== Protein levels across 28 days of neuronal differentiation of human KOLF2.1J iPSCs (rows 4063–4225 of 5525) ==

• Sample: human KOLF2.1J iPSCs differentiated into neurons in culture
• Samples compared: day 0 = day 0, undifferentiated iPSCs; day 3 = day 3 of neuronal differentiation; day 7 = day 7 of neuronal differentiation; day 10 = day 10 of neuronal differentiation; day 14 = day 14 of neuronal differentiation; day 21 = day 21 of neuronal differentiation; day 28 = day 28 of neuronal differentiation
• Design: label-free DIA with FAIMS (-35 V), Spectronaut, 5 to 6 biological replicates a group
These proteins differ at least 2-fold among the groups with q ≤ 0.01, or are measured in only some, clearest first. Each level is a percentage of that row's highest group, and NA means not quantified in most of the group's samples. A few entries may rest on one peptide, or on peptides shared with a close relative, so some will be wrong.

gene name	description	day 0	day 3	day 7	day 10	day 14	day 21	day 28
ASB6	Ankyrin repeat and SOCS box protein 6	100	66	38	36	29	54	40
COPS3	COP9 signalosome complex subunit 3	97	77	42	83	99	98	100
PYGO2	Pygopus homolog 2	62	100	49	43	35	29	30
PAIP1	Polyadenylate-binding protein-interacting protein 1	83	71	49	83	100	88	72
ABCC4	ATP-binding cassette sub-family C member 4	100	63	44	22	25	31	37
PNPLA8	Calcium-independent phospholipase A2-gamma	50	39	77	75	83	91	100
BRPF1	Peregrin	48	93	95	57	40	35	100
LRP8	Low-density lipoprotein receptor-related protein 8	80	39	100	81	77	84	84
RBM19	Probable RNA-binding protein 19	100	65	43	35	30	35	38
CUSTOS	Protein CUSTOS	100	82	52	53	35	40	51
RRP1	Ribosomal RNA processing protein 1 homolog A	100	68	50	41	37	42	44
ZNF776	Zinc finger protein 776	44	42	37	26	28	89	100
MRPL42	Large ribosomal subunit protein mL42	100	87	64	69	52	51	31
FBXO33	F-box only protein 33	100	NA	NA	19	NA	NA	NA
BRK1	Protein BRICK1	33	54	31	77	79	89	100
DDHD1	Phospholipase DDHD1	57	100	44	14	44	60	70
SPAG9	C-Jun-amino-terminal kinase-interacting protein 4	43	85	100	89	80	72	90
RBM12B	RNA-binding protein 12B	66	100	85	64	61	64	43
PABPC4	Polyadenylate-binding protein 4	100	64	50	52	68	65	56
CDYL2	Chromodomain Y-like protein 2	100	11	31	19	15	NA	NA
MTMR12	Myotubularin-related protein 12	100	62	70	100	100	51	29
GIT2	ARF GTPase-activating protein GIT2	50	88	90	95	84	92	100
SSTR2	Somatostatin receptor type 2	NA	21	100	32	35	NA	NA
KLHL26	Kelch-like protein 26	62	37	69	76	82	100	97
EOGT	EGF domain-specific O-linked N-acetylglucosamine transferase	92	100	86	49	24	32	NA
PHF1	PHD finger protein 1	28	59	88	88	75	78	100
TNKS	Poly [ADP-ribose] polymerase tankyrase-1	81	33	63	79	77	100	95
ITPR3	Inositol 1,4,5-trisphosphate-gated calcium channel ITPR3	100	17	NA	NA	NA	NA	NA
TNIP1	TNFAIP3-interacting protein 1	61	63	100	NA	NA	18	NA
USP34	Ubiquitin carboxyl-terminal hydrolase 34	96	100	75	65	59	67	46
TXNDC17	Thioredoxin domain-containing protein 17	100	61	59	84	73	58	46
STMN1	Stathmin	34	66	77	100	73	93	77
SRSF5	Serine/arginine-rich splicing factor 5	76	100	77	55	39	43	51
RPS9	Small ribosomal subunit protein uS4	100	41	50	47	49	37	41
EIF1	Eukaryotic translation initiation factor 1	100	90	51	NA	14	21	NA
PWWP2A	PWWP domain-containing protein 2A	83	100	83	57	39	47	39
SLAIN2	SLAIN motif-containing protein 2	46	64	77	100	99	82	83
MTA1	Metastasis-associated protein MTA1	56	100	58	38	32	32	46
PAX3	Paired box protein Pax-3	NA	100	19	NA	NA	NA	NA
VPS52	Vacuolar protein sorting-associated protein 52 homolog	44	77	67	89	100	94	82
WASF3	Actin-binding protein WASF3	13	11	30	33	37	68	100
SLC1A1	Excitatory amino acid transporter 3	68	NA	NA	NA	NA	100	41
THOC2	THO complex subunit 2	69	99	100	66	53	49	51
MTMR8	Phosphatidylinositol-3,5-bisphosphate 3-phosphatase MTMR8	100	27	50	61	45	43	NA
ABCC5	ATP-binding cassette sub-family C member 5	95	100	79	38	57	63	58
PDCD7	Programmed cell death protein 7	57	100	79	43	46	52	42
NFKBIB	NF-kappa-B inhibitor beta	100	66	33	43	44	38	29
EEF1AKMT2	EEF1A lysine methyltransferase 2	97	100	79	50	60	60	42
GAMT	Guanidinoacetate N-methyltransferase	43	100	71	85	76	80	71
RND3	Rho-related GTP-binding protein RhoE	100	NA	24	71	55	66	66
RRAGC/RRAGD	Ras-related GTP-binding protein C	48	72	85	67	71	78	100
SETD1B	Histone-lysine N-methyltransferase SETD1B	7	10	15	15	14	100	25
LRRC42	Leucine-rich repeat-containing protein 42	100	89	25	25	18	21	19
RRN3P2/RRN3	Putative RRN3-like protein RRN3P2	100	90	38	39	35	NA	NA
STK38	Serine/threonine-protein kinase 38	43	84	98	100	99	95	79
DNAJC8	DnaJ homolog subfamily C member 8	100	81	43	52	32	27	41
AHCYL1	S-adenosylhomocysteine hydrolase-like protein 1	100	74	31	52	35	37	38
RIGI	Antiviral innate immune response receptor RIG-I	100	22	NA	NA	NA	NA	NA
MKRN1	E3 ubiquitin-protein ligase makorin-1	49	37	100	88	80	92	82
ZNF799/ZNF443	Zinc finger protein 799	100	51	53	45	42	31	NA
ANKAR	Ankyrin and armadillo repeat-containing protein	66	88	95	100	55	52	17
EIF4A3	Eukaryotic initiation factor 4A-III	69	100	75	60	54	53	49
FRMD8	FERM domain-containing protein 8	100	60	25	18	NA	NA	NA
PNO1	RNA-binding protein PNO1	100	78	60	48	47	47	45
NHP2	H/ACA ribonucleoprotein complex subunit 2	100	79	38	52	28	24	33
NSUN6	tRNA (cytosine(72)-C(5))-methyltransferase NSUN6	100	88	41	31	33	33	47
SNRPB	Small nuclear ribonucleoprotein-associated proteins B and B'	81	100	85	67	54	46	61
CNOT11	CCR4-NOT transcription complex subunit 11	100	79	38	36	40	18	NA
FNBP4	Formin-binding protein 4	85	100	59	49	39	34	NA
TRAF3	TNF receptor-associated factor 3	37	36	31	77	92	89	100
ATP2A3	Sarcoplasmic/endoplasmic reticulum calcium ATPase 3	46	100	54	39	24	35	NA
RUSF1	RUS family member 1	18	33	39	65	81	100	72
EIF2AK3	Eukaryotic translation initiation factor 2-alpha kinase 3	83	89	100	58	48	51	64
HMCES	Abasic site processing protein HMCES	100	64	53	52	49	57	85
VPS45	Vacuolar protein sorting-associated protein 45	53	49	65	76	78	93	100
ERCC1	DNA excision repair protein ERCC-1	49	100	71	67	68	59	48
ACVR1	Activin receptor type-1	34	47	100	88	87	81	31
ARHGAP42	Rho GTPase-activating protein 42	34	100	26	NA	NA	NA	NA
CDC23	Cell division cycle protein 23 homolog	81	100	55	63	65	50	35
MAD2L1BP	MAD2L1-binding protein	90	100	78	83	61	41	48
ARL2BP	ADP-ribosylation factor-like protein 2-binding protein	39	85	54	96	100	82	65
TTC1	Tetratricopeptide repeat protein 1	100	39	22	44	30	42	30
PTPN14	Tyrosine-protein phosphatase non-receptor type 14	100	22	NA	NA	NA	NA	NA
LIMK1	LIM domain kinase 1	58	44	94	100	79	73	75
BCORL1	BCL-6 corepressor-like protein 1	29	100	89	59	53	59	44
CHPF	Chondroitin sulfate synthase 2	100	59	45	55	61	61	62
ZBTB46	Zinc finger and BTB domain-containing protein 46	52	100	91	57	37	32	NA
CALU	Calumenin	100	82	67	60	48	43	46
CAMK1D	Calcium/calmodulin-dependent protein kinase type 1D	NA	NA	NA	NA	38	62	100
TIAM2	Rho guanine nucleotide exchange factor TIAM2	13	100	84	NA	13	NA	21
PHKG2	Phosphorylase b kinase gamma catalytic chain, liver/testis isoform	100	61	35	30	26	48	NA
GAS2L3	GAS2-like protein 3	33	40	100	93	57	55	NA
NAMPT	Nicotinamide phosphoribosyltransferase	100	79	69	69	53	48	51
TRAF2	TNF receptor-associated factor 2	100	61	64	65	59	49	54
B3GALT6	Beta-1,3-galactosyltransferase 6	43	90	91	94	100	94	80
RTF1	RNA polymerase-associated protein RTF1 homolog	80	100	72	60	56	50	48
DNAJB12	DnaJ homolog subfamily B member 12	100	48	27	36	37	42	42
ALYREF	THO complex subunit 4	59	76	100	70	57	49	55
POLG2	DNA polymerase subunit gamma-2	39	29	64	58	86	100	78
ALDH1B1	Aldehyde dehydrogenase X, mitochondrial	55	87	100	34	22	26	19
IKBKG	NF-kappa-B essential modulator	93	100	86	66	36	24	NA
GTDC1	tRNA-queuosine alpha-mannosyltransferase	37	63	66	84	72	84	100
ERCC3	General transcription and DNA repair factor IIH helicase/translocase subunit XPB	91	100	57	47	44	59	37
SIPA1L1	Signal-induced proliferation-associated 1-like protein 1	100	25	NA	NA	NA	NA	NA
SEMA3A	Semaphorin-3A	100	26	28	29	22	41	36
CAPN10	Calpain-10	NA	31	90	100	94	64	58
ABT1	Activator of basal transcription 1	100	75	22	NA	NA	NA	NA
CLMP	CXADR-like membrane protein	36	8	100	78	68	41	63
GCDH	Glutaryl-CoA dehydrogenase, mitochondrial	80	100	84	75	66	62	32
TXNDC5	Thioredoxin domain-containing protein 5	100	64	40	33	37	36	24
GRPEL2	GrpE protein homolog 2, mitochondrial	100	56	29	32	26	NA	NA
PLEKHA7	Pleckstrin homology domain-containing family A member 7	100	17	NA	NA	NA	NA	NA
RIC1	Guanine nucleotide exchange factor subunit RIC1	90	100	55	46	30	41	55
FBXO5	F-box only protein 5	100	43	NA	NA	NA	NA	NA
SGTA	Small glutamine-rich tetratricopeptide repeat-containing protein alpha	47	45	52	86	100	93	83
PRCP	Lysosomal Pro-X carboxypeptidase	85	100	50	39	43	51	50
RPS25	Small ribosomal subunit protein eS25	100	86	55	55	61	42	51
TRMT112	Multifunctional methyltransferase subunit TRM112-like protein	100	59	30	37	40	34	50
RAB27A	Ras-related protein Rab-27A	88	100	25	NA	NA	NA	NA
EFCAB7	EF-hand calcium-binding domain-containing protein 7	24	21	70	100	93	72	62
DYNLL1/DYNLL2	Dynein light chain 1, cytoplasmic	40	51	67	28	18	35	100
TP53INP2	Tumor protein p53-inducible nuclear protein 2	NA	100	77	79	45	43	NA
MUTYH	Adenine DNA glycosylase	100	54	17	13	NA	NA	NA
CIRBP	Cold-inducible RNA-binding protein	35	63	100	46	43	86	95
BBS1	BBSome complex member BBS1	45	31	32	44	71	69	100
ACBD6	Acyl-CoA-binding domain-containing protein 6	100	61	46	86	95	82	89
CAPN2	Calpain-2 catalytic subunit	38	100	27	33	40	54	67
CNOT6	CCR4-NOT transcription complex subunit 6	66	100	64	71	74	49	34
SH2B2	SH2B adapter protein 2	26	25	43	82	74	63	100
ARL15	ADP-ribosylation factor-like protein 15	41	44	75	77	84	100	87
TEX10	Testis-expressed protein 10	100	85	92	62	59	59	50
TRIM41	E3 ubiquitin-protein ligase TRIM41	25	100	43	30	25	26	26
TGFBI	Transforming growth factor-beta-induced protein ig-h3	100	49	NA	NA	NA	NA	NA
H2BC12/H2BC11/H2BC17/…	Histone H2B type 1-K	48	100	100	61	53	53	60
DVL1	Segment polarity protein dishevelled homolog DVL-1	44	56	72	93	100	91	73
MORF4L2	Mortality factor 4-like protein 2	100	48	33	20	NA	NA	NA
FLYWCH2	FLYWCH family member 2	37	59	56	100	84	63	48
THUMPD1	THUMP domain-containing protein 1	100	95	59	60	55	43	56
RPL9	Large ribosomal subunit protein uL6	95	100	51	52	47	46	41
THOC5	THO complex subunit 5	71	100	97	54	50	39	57
C9orf78	Splicing factor C9orf78	100	72	38	37	45	38	42
TSPAN3	Tetraspanin-3	36	83	100	80	77	98	88
NFKB1	Nuclear factor NF-kappa-B p105 subunit	40	100	28	29	34	40	44
CHD9	Chromodomain-helicase-DNA-binding protein 9	27	64	100	46	39	44	33
ITPRIP	Inositol 1,4,5-trisphosphate receptor-interacting protein	98	91	77	73	100	81	36
CPNE2	Copine-2	100	59	33	42	44	49	72
DCAF5	DDB1- and CUL4-associated factor 5	34	74	99	100	83	75	61
NOCT	Nocturnin	59	100	68	73	64	60	46
CFDP1	Craniofacial development protein 1	100	61	31	42	35	33	29
SF1	Splicing factor 1	100	76	52	58	49	43	43
UBE4A	Ubiquitin conjugation factor E4 A	81	100	45	37	41	50	68
AGPAT2	1-acyl-sn-glycerol-3-phosphate acyltransferase beta	41	56	100	29	26	21	NA
MIX23	Protein MIX23	100	48	39	40	51	39	41
BRMS1	Breast cancer metastasis-suppressor 1	100	61	29	16	19	14	NA
UBQLN2	Ubiquilin-2	33	31	55	100	83	64	48
PHAX	Phosphorylated adapter RNA export protein	100	51	46	48	40	39	24
ZC3HAV1L	Zinc finger CCCH-type antiviral protein 1-like	30	26	36	26	90	91	100
UNK	RING finger protein unkempt homolog	44	71	83	100	90	74	96
THAP12	52 kDa repressor of the inhibitor of the protein kinase	81	80	100	75	59	58	39
INTS14	Integrator complex subunit 14	100	80	70	51	43	44	43
OSTC	Oligosaccharyltransferase complex subunit OSTC	100	90	73	55	58	46	78
EMILIN1	EMILIN-1	35	100	NA	NA	NA	NA	NA
CCNL2	Cyclin-L2	100	78	69	45	47	51	39